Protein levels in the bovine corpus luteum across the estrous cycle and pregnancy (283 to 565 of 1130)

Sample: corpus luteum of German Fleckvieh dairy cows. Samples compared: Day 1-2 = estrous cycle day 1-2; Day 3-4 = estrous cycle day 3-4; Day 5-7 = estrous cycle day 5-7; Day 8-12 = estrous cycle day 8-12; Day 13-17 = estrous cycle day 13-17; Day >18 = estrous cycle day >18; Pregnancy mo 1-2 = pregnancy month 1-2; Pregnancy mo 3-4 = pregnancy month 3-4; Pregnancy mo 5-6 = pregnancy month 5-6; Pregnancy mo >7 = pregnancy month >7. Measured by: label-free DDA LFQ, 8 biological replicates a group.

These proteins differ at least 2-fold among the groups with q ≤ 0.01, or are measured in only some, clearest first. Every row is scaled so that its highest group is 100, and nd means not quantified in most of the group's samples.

gene	protein_name	Day 1-2	Day 3-4	Day 5-7	Day 8-12	Day 13-17	Day >18	Pregnancy mo 1-2	Pregnancy mo 3-4	Pregnancy mo 5-6	Pregnancy mo >7
SCARB2	Scavenger receptor class B member 2	47	31	24	36	33	61	49	70	100	95
AARS1	Alanine--tRNA ligase	73	100	100	42	16	61	29	28	21	13
SSR4	Translocon-associated protein subunit delta	100	91	85	45	38	61	38	36	38	38
RPS3A	Small ribosomal subunit protein eS1	80	100	72	38	27	26	36	31	48	44
COX6C	Cytochrome c oxidase subunit 6C	35	27	36	61	56	53	97	100	55	51
CYB5B	Cytochrome b5 type B	39	34	37	43	40	39	69	83	90	100
RANBP1	Ran-specific GTPase-activating protein	69	92	90	81	100	64	58	44	37	36
FBLN2	Fibulin 2	20	26	35	37	47	100	9	nd	17	16
RPS11	Small ribosomal subunit protein uS17	94	100	92	39	19	36	29	29	44	44
HNRNPL	Heteroous nuclear ribonucleoprotein L	100	81	96	67	63	80	72	66	38	32
LACTB	Serine beta-lactamase-like protein LACTB, mitochondrial	22	nd	27	36	25	22	41	76	79	100
PYGL	Glycogen phosphorylase, liver form	23	28	29	35	31	22	43	67	76	100
NACA	Nascent polypeptide-associated complex subunit alpha	100	92	84	52	65	42	51	44	30	31
CAPRIN1	Caprin-1	95	100	76	36	40	51	35	31	22	26
RACK1	Small ribosomal subunit protein RACK1	100	97	92	47	34	58	42	40	35	34
TPD52	Tumor protein D52	nd	nd	23	59	49	42	70	94	98	100
NDUFV2	NADH dehydrogenase [ubiquinone] flavoprotein 2, mitochondrial	27	24	36	62	99	42	100	78	24	28
PLD3	5'-3' exonuclease PLD3	100	92	50	30	23	38	20	21	20	23
CTSH	Pro-cathepsin H	nd	nd	nd	11	11	100	nd	7	4	7
ASRGL1	Isoaspartyl peptidase/L-asparaginase	43	59	43	34	32	100	27	19	16	22
SNRPD3	Small nuclear ribonucleoprotein Sm D3	100	84	91	65	65	73	55	59	39	36
VASP	Vasodilator-stimulated phosphoprotein	74	69	74	69	72	100	64	56	30	23
RPL5	Large ribosomal subunit protein uL18	91	100	81	38	32	34	35	20	25	24
FKBP5	peptidylprolyl isomerase	67	100	49	16	nd	17	nd	12	14	nd
ECE1	Endothelin-converting enzyme 1	61	48	48	41	45	18	48	54	100	80
HNRNPU	Heterogeneous nuclear ribonucleoprotein U (Scaffold attachment factor A)	100	84	80	56	52	64	46	47	37	34
RPS17	Small ribosomal subunit protein eS17	100	69	67	32	31	38	28	28	33	33
ILF2	Interleukin enhancer binding factor 2	100	65	69	37	37	57	34	30	29	28
SRSF6	Serine/arginine-rich splicing factor 6	100	74	61	51	37	30	36	29	26	nd
EFTUD2	116 kDa U5 small nuclear ribonucleoprotein component	100	63	57	17	nd	42	nd	nd	nd	nd
NCL	Nucleolin	99	91	100	62	73	81	59	55	39	36
TUBB6	Tubulin beta-6 chain	85	100	91	43	34	39	39	38	34	31
MTCH2	Mitochondrial carrier homolog 2	41	30	45	47	52	46	81	87	69	100
SLC25A3	Solute carrier family 25 member 3	20	19	25	22	25	23	42	53	48	100
PSME1	Proteasome activator complex subunit 1	36	33	41	85	100	43	78	97	96	74
ATP5F1D	ATP synthase F(1) complex subunit delta, mitochondrial	23	21	28	49	76	40	84	100	45	84
PMM2	Phosphomannomutase 2	23	46	42	100	100	60	77	51	74	61
NHLRC3	NHL repeat containing 3	nd	nd	20	66	81	100	76	61	56	70
EFHD2	EF-hand domain-containing protein D2	29	29	29	39	44	100	29	32	27	37
A0A3Q1LFQ2	Tropomyosin 3	80	83	81	79	100	88	72	60	34	32
PLOD2	procollagen-lysine 5-dioxygenase	100	83	76	36	32	11	28	20	21	13
PFKL	ATP-dependent 6-phosphofructokinase, liver type	88	100	83	40	38	55	37	33	25	28
TWF2	TWF2 protein	95	81	100	75	96	67	69	61	29	36
ARFGAP3	ADP-ribosylation factor GTPase-activating protein 3	29	26	44	84	93	30	86	100	98	93
APEX1	DNA repair nuclease/redox regulator APEX1	100	69	74	61	41	83	63	63	20	nd
NDUFB9	NADH dehydrogenase [ubiquinone] 1 beta subcomplex subunit 9	40	25	37	68	71	60	100	86	34	36
COX5B	Cytochrome c oxidase subunit 5B, mitochondrial	30	27	33	81	100	64	98	96	41	31
TGFBI	Transforming growth factor-beta-induced protein ig-h3	28	15	12	14	19	100	nd	nd	4	15
OSTF1	Osteoclast-stimulating factor 1	29	20	53	50	61	100	65	62	38	44
RPS19	Small ribosomal subunit protein eS19	97	100	80	39	32	45	40	34	41	41
SCIN	Scinderin	4	2	3	3	nd	100	nd	nd	nd	nd
LGMN	Legumain	24	25	30	30	32	100	30	26	18	20
DDX39B	Spliceosome RNA helicase DDX39B	100	82	82	52	34	77	40	38	41	35
FDFT1	Squalene synthase	21	27	60	96	94	18	100	76	74	77
EEF1A1	Elongation factor 1-alpha 1	89	100	98	45	37	64	54	46	36	35
NADK2	NAD kinase 2, mitochondrial	nd	nd	nd	16	23	nd	36	41	79	100
TMPO	Thymopoietin	93	66	91	48	61	100	63	55	19	35
IMMT	MICOS complex subunit MIC60	30	29	36	49	45	39	77	100	60	95
PTX3	Pentraxin 3	100	49	15	nd	nd	nd	nd	nd	nd	nd
APOA1	Apolipoprotein A-I	55	87	82	97	86	21	90	100	80	94
ACADS	short-chain acyl-CoA dehydrogenase	15	12	29	84	100	52	74	23	16	14
RPL9	Large ribosomal subunit protein uL6	96	100	84	43	27	77	41	38	36	43
MYL12B/MYL9	Myosin regulatory light chain 12B	29	27	31	34	38	100	37	39	22	21
GSPT1	Eukaryotic peptide chain release factor GTP-binding subunit	85	100	74	45	49	39	35	30	34	30
ERLIN2	Erlin-2	49	33	48	61	54	54	72	85	100	99
RPL27	Large ribosomal subunit protein eL27	100	87	80	38	32	26	29	28	38	33
SRSF3	Serine/arginine-rich splicing factor 3	100	84	78	71	64	63	50	46	41	30
GALM	Galactose mutarotase	28	28	40	69	100	59	77	82	88	100
PLIN2	Perilipin	20	28	27	24	29	100	22	10	nd	14
DDX17	RNA helicase	96	100	88	44	32	91	45	38	20	nd
SPR	Sepiapterin reductase	24	27	27	46	31	34	51	52	100	97
GMPS	GMP synthase (glutamine-hydrolyzing)	98	100	71	5	nd	nd	nd	nd	nd	nd
LTA4H	Leukotriene A-4 hydrolase	22	21	21	26	24	18	31	47	100	79
VARS1	Valine--tRNA ligase	47	39	38	21	17	39	38	45	100	96
FLNA	Filamin A	88	63	46	27	32	100	35	43	34	31
SND1	Staphylococcal nuclease domain-containing protein 1	100	79	97	45	32	60	48	46	38	35
MAOA	Amine oxidase [flavin-containing] A	86	41	26	20	33	55	68	87	88	100
NDUFS5	NADH dehydrogenase [ubiquinone] iron-sulfur protein 5	50	33	56	90	100	71	97	88	29	nd
HMGCS1	Hydroxymethylglutaryl-CoA synthase	30	57	100	92	85	9	54	38	63	54
H4C9	Histone H4	52	42	40	21	21	100	21	20	nd	21
RPL7	Large ribosomal subunit protein uL30	63	100	67	30	21	34	24	23	46	41
PLBD2	Putative phospholipase B-like 2	33	37	44	79	85	100	76	84	62	68
SERPINH1	Serpin H1	64	85	100	99	80	44	71	47	33	24
HAGH	Hydroxyacylglutathione hydrolase, mitochondrial	25	22	22	61	100	39	93	91	60	79
PABPC1	Polyadenylate-binding protein 1	100	93	84	66	71	92	57	53	40	35
NSDHL	Sterol-4-alpha-carboxylate 3-dehydrogenase, decarboxylating	39	25	54	79	52	30	72	63	98	100
IPO5	Importin 5	83	100	84	29	20	46	13	10	52	41
RPS7	Small ribosomal subunit protein eS7	100	77	85	49	25	38	49	43	27	32
HRG	Histidine-rich glycoprotein	100	74	65	31	33	36	38	35	31	25
COL4A2	Collagen type IV alpha 2 chain	nd	nd	17	12	nd	100	nd	nd	nd	nd
ANXA5	Annexin A5	19	16	22	31	39	100	39	39	40	29
SHMT2	Serine hydroxymethyltransferase, mitochondrial	100	80	73	29	18	51	22	nd	nd	nd
LAMP1	Lysosome-associated membrane glycoprotein 1	45	28	32	64	65	94	64	83	100	97
FBLN5	Fibulin-5	17	11	5	17	21	100	17	21	15	19
EPM2AIP1	EPM2A interacting protein 1	70	61	66	71	39	15	72	67	100	69
ATP5F1C	ATP synthase F(1) complex subunit gamma, mitochondrial	31	28	31	37	29	30	55	84	57	100
LOC107131209	Uncharacterized protein	68	92	100	43	14	34	31	35	46	21
RPS4	Small ribosomal subunit protein eS4	68	100	67	28	20	82	26	26	35	36
EIF3I	Eukaryotic translation initiation factor 3 subunit I	100	90	83	46	37	53	37	36	41	32
SPARC	SPARC	96	100	88	38	34	44	26	nd	nd	nd
RPL18A	Large ribosomal subunit protein eL20	57	100	68	38	nd	34	25	28	43	45
IQGAP2	IQ motif containing GTPase activating protein 2	31	nd	21	40	52	16	75	100	69	50
SH3BGRL3	SH3 domain-binding glutamic acid-rich-like protein 3	40	35	37	53	58	100	48	43	29	34
PFN1	Profilin-1	35	39	50	48	46	100	39	36	38	33
RPS16	Small ribosomal subunit protein uS9	67	100	84	34	nd	53	35	29	66	67
EHD1	EH domain-containing protein 1	91	100	85	32	27	55	47	66	21	21
RPL13	Large ribosomal subunit protein eL13	65	100	49	29	nd	33	20	22	31	29
RCN2	Reticulocalbin 2	54	35	40	55	59	97	93	100	97	98
ITPK1	Inositol-tetrakisphosphate 1-kinase	64	100	62	31	nd	nd	nd	nd	25	27
SH3GL1	Endophilin-A2	73	90	100	65	85	46	65	51	36	40
RPS14	Ribosomal protein S14	98	100	81	41	27	45	38	40	46	42
DBN1	Drebrin 1	100	74	69	28	36	54	nd	nd	nd	nd
COLGALT1	Procollagen galactosyltransferase 1	98	81	100	34	29	33	25	16	23	27
NID2	Nidogen 2	22	16	20	21	22	100	23	25	16	19
ARSB	ARSB protein	9	nd	nd	14	nd	100	nd	nd	nd	nd
ITGB1	Integrin beta-1	100	81	66	46	41	58	52	53	87	89
DPT	Dermatopontin	15	14	12	12	12	100	13	10	nd	nd
CORO1B	Coronin	56	61	51	29	nd	100	15	15	nd	19
PITRM1	Presequence protease, mitochondrial	100	43	45	26	13	11	11	8	17	20
PABPC4	Polyadenylate-binding protein	100	100	91	61	69	55	59	43	36	33
ATP5PD	ATP synthase peripheral stalk subunit d, mitochondrial	32	27	34	55	64	49	81	100	50	58
STRAP	Serine-threonine kinase receptor-associated protein	96	100	77	40	32	40	33	28	45	39
ANXA4	Annexin A4	31	23	41	58	100	100	60	60	40	35
DHCR7	7-dehydrocholesterol reductase	31	34	53	85	82	22	86	73	95	100
RPS10	Small ribosomal subunit protein eS10	90	97	100	42	24	52	40	42	44	46
RPL11	Large ribosomal subunit protein uL5	66	100	82	40	32	58	42	36	33	33
DES	Desmin	100	60	18	14	15	58	21	10	9	27
LANCL1	Glutathione S-transferase LANCL1	35	37	33	75	100	54	79	89	74	81
RUVBL2	RuvB-like 2	100	87	87	71	58	73	53	36	35	nd
RPL3	Large ribosomal subunit protein uL3	59	100	83	30	40	18	24	19	33	25
DBI	Acyl-CoA-binding protein	32	27	42	68	100	58	64	53	44	40
HDLBP	Vigilin	90	82	100	27	32	29	33	16	nd	nd
TINAGL1	Tubulointerstitial nephritis antigen like 1	nd	nd	nd	nd	6	100	10	15	nd	nd
PHPT1	14 kDa phosphohistidine phosphatase	33	32	38	78	100	46	66	55	57	50
CORO1A	Coronin-1A	14	14	10	7	nd	100	nd	nd	13	nd
COPB1	Coatomer subunit beta	99	96	100	51	26	65	45	43	56	49
ACLY	ATP-citrate synthase	16	19	36	72	61	23	74	74	100	81
ITIH1	Inter-alpha-trypsin inhibitor heavy chain H1	81	100	76	34	30	33	31	29	52	39
ATP1A1	Sodium/potassium-transporting ATPase subunit alpha-1	100	82	63	28	23	30	24	29	43	44
PGLS	6-phosphogluconolactonase	61	84	67	87	82	100	51	38	47	45
TPMT	Thiopurine S-methyltransferase	86	100	91	59	62	53	49	31	34	38
GRN	Granulin	17	15	16	19	18	100	19	17	15	16
HNRNPDL	Heteroous nuclear ribonucleoprotein D like	100	81	72	53	53	76	48	34	28	30
DNAJA1	DnaJ homolog subfamily A member 1	85	100	69	43	40	47	41	30	nd	nd
ARF6	ADP-ribosylation factor 6	32	45	47	53	41	33	71	88	75	100
NDUFS1	NADH-ubiquinone oxidoreductase 75 kDa subunit, mitochondrial	34	31	47	82	85	58	100	85	27	29
HDAC1	Histone deacetylase 1	100	72	77	36	nd	61	36	31	nd	nd
POR	NADPH--cytochrome P450 reductase	100	81	64	41	15	24	33	30	36	37
B2M	Beta-2-microglobulin	24	18	29	52	46	47	37	43	100	45
COL14A1	Collagen type XIV alpha 1 chain	29	10	9	16	19	100	15	7	nd	nd
GRPEL1	GrpE protein homolog 1, mitochondrial	31	28	41	65	93	35	99	100	61	72
CLIC4	Chloride intracellular channel protein 4	51	54	45	49	36	44	48	56	100	87
UQCRB	Cytochrome b-c1 complex subunit 7	32	27	42	79	96	47	96	100	57	60
ATP5PF	ATP synthase peripheral stalk subunit F6, mitochondrial	40	24	39	53	89	39	91	100	40	45
GSTA2	Glutathione S-transferase A2	nd	nd	nd	11	nd	nd	28	29	100	86
GSTP1	Glutathione S-transferase P	42	42	40	74	100	69	83	94	80	90
SAMM50	Sorting and assembly machinery component 50 homolog	nd	nd	28	25	19	nd	77	100	20	37
EIF3L	Eukaryotic translation initiation factor 3 subunit L	100	85	76	20	15	27	19	14	23	nd
PRKACA	cAMP-dependent protein kinase catalytic subunit alpha	47	33	37	42	28	51	50	65	100	88
AP2A1	AP-2 complex subunit alpha	100	55	77	31	29	49	33	22	32	nd
HDHD2	Haloacid dehalogenase-like hydrolase domain-containing protein 2	49	42	40	56	50	55	56	63	99	100
BCAM	Basal cell adhesion molecule	45	nd	28	46	68	72	64	76	100	74
LSS	Lanosterol synthase	36	34	52	71	62	36	80	71	100	100
FUS	RNA-binding protein FUS	66	70	53	70	73	100	44	40	24	24
LOC506828	Pregnancy zone protein	41	100	27	10	10	nd	14	nd	25	22
KTN1	Kinectin 1	45	38	44	49	100	64	59	66	35	29
TIMM8A	Mitochondrial import inner membrane translocase subunit Tim8 A	45	38	49	87	100	44	82	82	82	91
SEC22B	SEC22 homolog B, vesicle trafficking protein	62	48	56	56	41	52	78	91	98	100
SEPTIN9	Septin 9	99	94	92	91	70	100	94	92	40	38
RPS28	Small ribosomal subunit protein eS28	95	80	99	76	100	76	94	71	41	38
RPS5	Small ribosomal subunit protein uS7	100	98	90	40	32	65	41	35	38	40
S100A4	Protein S100-A4	5	nd	nd	nd	4	100	nd	nd	3	nd
HMGB1	High mobility group protein B1	79	72	76	82	100	75	78	73	38	35
GCSH	Glycine cleavage system H protein, mitochondrial	nd	nd	15	45	64	95	52	100	89	37
COPE	Coatomer subunit epsilon	87	85	100	80	87	82	79	74	49	46
APOD	Apolipoprotein D	71	100	70	31	32	17	24	27	24	22
PMPCA	Mitochondrial-processing peptidase subunit alpha	32	30	53	67	44	35	58	56	100	96
BCAP31	B-cell receptor-associated protein	48	44	41	52	46	42	57	58	100	97
PRKAR2B	cAMP-dependent protein kinase type II-beta regulatory subunit	47	40	29	49	37	66	62	77	100	99
PRDX5	Peroxiredoxin-5, mitochondrial	40	35	40	77	98	49	94	99	68	100
PDLIM7	PDZ and LIM domain protein 7	43	47	36	30	31	100	32	33	nd	nd
HNRNPF	Heterogeneous nuclear ribonucleoprotein F	65	71	69	68	62	100	52	50	38	32
C3	Complement C3	87	100	81	42	34	36	43	43	60	40
ITGA5	Integrin alpha-5	80	100	70	21	35	nd	27	32	20	31
LRPAP1	LDL receptor related protein associated protein 1	39	30	38	71	100	20	62	56	33	30
NAXE	NAD(P)H-hydrate epimerase	34	36	34	56	51	51	59	71	90	100
LMNB1	LMNB1 protein	65	47	57	45	49	100	41	35	nd	nd
OXT	Oxytocin-neurophysin 1	39	78	100	78	81	15	12	nd	nd	nd
PAICS	Phosphoribosylaminoimidazole carboxylase, phosphoribosylaminoimidazole succinocarboxamide synthetase	70	89	100	54	37	75	43	41	38	28
ARMC10	Armadillo repeat containing 10	33	nd	nd	35	nd	37	61	75	76	100
SLC25A12	SLC25A12 protein	100	36	30	nd	nd	nd	18	nd	nd	nd
TXN	Thioredoxin	47	61	76	77	100	73	59	48	42	42
TPPP3	Tubulin polymerization-promoting protein family member 3	nd	nd	nd	60	100	nd	47	46	19	nd
EIF2S3	Eukaryotic translation initiation factor 2 subunit 3	100	86	96	58	52	49	52	47	33	32
PEPD	Peptidase D	35	23	48	62	88	100	43	39	26	43
MTCH1	Mitochondrial carrier 1	41	30	38	41	46	31	61	100	53	63
COPG1	Coatomer subunit gamma-1	100	90	94	47	25	48	40	35	49	39
NUDC	Nuclear migration protein nudC	75	99	100	69	78	39	48	42	42	39
RPS20	Small ribosomal subunit protein uS10	83	100	79	51	39	54	46	39	43	47
SELENOM	Selenoprotein M	68	76	91	81	100	70	62	46	40	34
CNDP2	Cytosolic non-specific dipeptidase	17	19	20	27	33	100	23	22	22	23
COL1A1	Collagen alpha-1(I) chain	28	25	21	nd	18	100	nd	nd	nd	nd
AK1	Adenylate kinase isoenzyme 1	30	41	42	83	100	23	89	83	65	76
RTCB	RNA-splicing ligase RtcB homolog	100	100	83	48	25	48	47	36	26	25
PPIB	Peptidyl-prolyl cis-trans isomerase B	74	56	74	82	90	100	80	67	39	41
IARS1	isoleucine--tRNA ligase	18	14	23	17	nd	nd	28	34	100	70
RPS15A	Small ribosomal subunit protein uS8	83	100	79	36	nd	57	36	35	29	50
SERPINF1	Pigment epithelium-derived factor	57	55	43	38	32	100	22	16	21	21
SERPING1	Serpin family G member 1	85	98	100	46	33	42	40	44	60	46
STOM	STOM protein	29	29	21	28	17	100	25	26	38	33
RPL10/RPL10L	Large ribosomal subunit protein uL16	75	100	81	32	30	56	31	30	26	34
H1-3	Histone H1.3	nd	nd	14	20	21	100	15	18	15	nd
CLYBL	Citramalyl-CoA lyase	nd	nd	nd	38	34	nd	55	73	90	100
PGAM1	Phosphoglycerate mutase 1	48	63	56	73	67	75	71	75	100	95
ACP1	Low molecular weight phosphotyrosine protein phosphatase	38	42	52	69	100	52	74	76	61	59
TRIAP1	TP53 regulated inhibitor of apoptosis 1	nd	nd	29	91	100	nd	90	90	80	93
PHGDH	D-3-phosphoglycerate dehydrogenase	39	66	100	27	35	16	23	nd	nd	11
DPYSL2	Dihydropyrimidinase-related protein 2	53	44	41	63	55	98	72	100	90	81
ERAP1	Aminopeptidase	nd	7	nd	18	nd	nd	nd	12	100	15
NIBAN1	Niban apoptosis regulator 1	63	70	67	72	64	34	95	100	92	95
KGD4	Alpha-ketoglutarate dehydrogenase component 4	21	nd	nd	48	97	39	90	100	67	83
GLG1	Golgi apparatus protein 1	97	67	75	56	59	33	60	57	100	90
LOC515570	Prealbumin-like fold domain-containing protein	100	66	87	63	79	11	55	28	45	17
ACSS3	Acyl-CoA synthetase short-chain family member 3, mitochondrial	19	nd	nd	36	37	nd	94	100	60	71
ANP32A	Acidic leucine-rich nuclear phosphoprotein 32 family member A	65	55	79	81	100	92	84	69	37	40
CCT4	T-complex protein 1 subunit delta	75	100	99	63	50	68	58	55	40	46
CCT7	T-complex protein 1 subunit eta	87	100	94	65	49	64	53	54	39	44
PLEC	Plectin	32	25	39	46	58	78	89	100	80	77
TIMP1	Metalloproteinase inhibitor 1	100	90	91	36	35	41	14	nd	nd	nd
ATP5PB	ATP synthase peripheral stalk subunit b, mitochondrial	38	33	40	41	44	47	65	100	60	60
ATIC	Bifunctional purine biosynthesis protein ATIC	38	42	49	59	41	73	64	59	100	79
UQCRC1	Ubiquinol-cytochrome c reductase core protein 1	41	36	53	59	60	48	85	100	65	69
GLO1	Lactoylglutathione lyase	35	49	47	100	97	50	87	93	73	80
ATOX1	Copper transport protein ATOX1	39	42	51	74	100	70	78	67	57	60
OPA1	Dynamin-like 120 kDa protein, mitochondrial	51	22	35	44	44	27	83	100	54	87
OAT	Ornithine aminotransferase, mitochondrial	78	58	39	34	24	65	44	60	91	100
ARPC5	Actin-related protein 2/3 complex subunit 5	31	33	31	49	59	100	42	39	32	36
UQCRC2	Cytochrome b-c1 complex subunit 2, mitochondrial	40	39	60	77	65	54	100	100	65	72
PTMA	Prothymosin alpha	82	100	81	86	87	71	50	41	34	37
SLC25A11	Mitochondrial 2-oxoglutarate/malate carrier protein	45	31	38	40	40	32	59	68	54	100
ZNF259	Zinc finger protein ZPR1	68	88	74	100	84	17	39	19	45	32
APOH	Beta-2-glycoprotein 1	95	100	83	48	50	54	49	45	38	45
ANXA1	Annexin A1	39	18	29	48	85	93	75	100	47	49
CD5L	CD5 molecule like	84	100	70	20	32	nd	30	nd	nd	nd
HMOX2	heme oxygenase (biliverdin-producing)	100	84	82	31	28	33	38	40	41	34
COL6A2	Collagen type VI alpha 2 chain	20	20	20	14	nd	100	12	18	nd	nd
MT-CO2	Cytochrome c oxidase subunit 2	42	33	40	58	48	62	83	100	68	46
CGN1	Conglutinin	72	100	31	21	24	nd	26	45	32	22
EIF2S1	Eukaryotic translation initiation factor 2 subunit 1	100	90	100	66	68	60	63	61	39	38
MTPN	Myotrophin	44	40	48	68	100	72	70	75	57	52
RPS27	Small ribosomal subunit protein eS27	91	99	100	42	33	43	43	48	55	46
S100A11	Protein S100	47	50	70	60	100	66	71	55	34	30
GCDH	Glutaryl-CoA dehydrogenase, mitochondrial	nd	nd	nd	29	25	30	43	59	68	100
ADH5	Alcohol dehydrogenase class-3	37	38	44	74	54	58	66	68	100	92
CISD1	CDGSH iron-sulfur domain-containing protein 1	nd	nd	nd	24	nd	nd	44	55	42	100
CCAR2	Cell cycle and apoptosis regulator 2	100	76	74	56	32	74	48	45	46	30
TIMM9	Mitochondrial import inner membrane translocase subunit Tim9	47	36	42	76	87	nd	84	95	71	100
CCS	Superoxide dismutase copper chaperone	41	26	44	62	72	42	80	100	70	79
PLG	Plasminogen	82	100	100	39	43	54	35	30	37	24
CSDE1	Cold shock domain containing E1	95	100	94	49	76	14	61	52	43	36
TNPO1	Transportin-1	100	76	79	54	nd	34	26	27	48	40
ESYT1	Extended synaptotagmin 1	100	47	54	nd	nd	66	nd	nd	25	20
SET	SET nuclear oncogene	94	81	96	90	100	97	88	78	54	45
PTBP1	Polypyrimidine tract-binding protein 1	100	75	81	53	48	64	57	53	44	39
RPS25	Small ribosomal subunit protein eS25	100	74	63	31	nd	nd	30	28	41	46
TCP1	T-complex protein 1 subunit alpha	88	100	97	66	57	63	57	54	47	47
HNRNPR	HNRNPR protein	100	78	87	62	61	80	69	65	29	nd
RPL10A	Large ribosomal subunit protein uL1	95	100	81	40	32	44	42	35	49	46
CNPY2	Canopy 2 homolog (Zebrafish)	50	46	57	91	100	80	71	58	46	45
LRPPRC	Leucine rich pentatricopeptide repeat containing	90	92	100	66	37	13	77	62	80	73
SUCLG1	Succinate--CoA ligase [ADP/GDP-forming] subunit alpha, mitochondrial	42	40	46	62	49	36	86	100	42	49
FHL3	Four and a half LIM domains protein 3	77	100	83	53	54	96	47	37	47	nd
CD81	CD81 antigen	67	44	42	31	34	34	40	45	100	95
EIF3H	Eukaryotic translation initiation factor 3 subunit H	88	72	100	43	36	43	30	31	nd	nd
GSTO1	Glutathione S-transferase omega	29	60	67	92	100	54	76	64	60	85
EIF3F	Eukaryotic translation initiation factor 3 subunit F	95	100	98	51	50	51	44	47	47	42
MRPL12	Large ribosomal subunit protein bL12m	54	57	58	72	100	55	75	42	29	35
DPYSL3	DPYSL3 protein	61	79	68	53	45	100	38	36	35	42
GOT1	Aspartate aminotransferase, cytoplasmic	39	42	50	69	56	42	59	68	92	100
CAP1	Adenylyl cyclase-associated protein	47	52	48	52	43	100	39	39	45	46
FKBP3	Peptidyl-prolyl cis-trans isomerase FKBP3	95	82	90	84	94	50	100	83	43	38
EIF1AX	Eukaryotic translation initiation factor 4C	94	100	77	76	73	71	72	61	38	40
COL6A1	Collagen type VI alpha 1 chain	26	29	45	25	19	100	25	27	24	24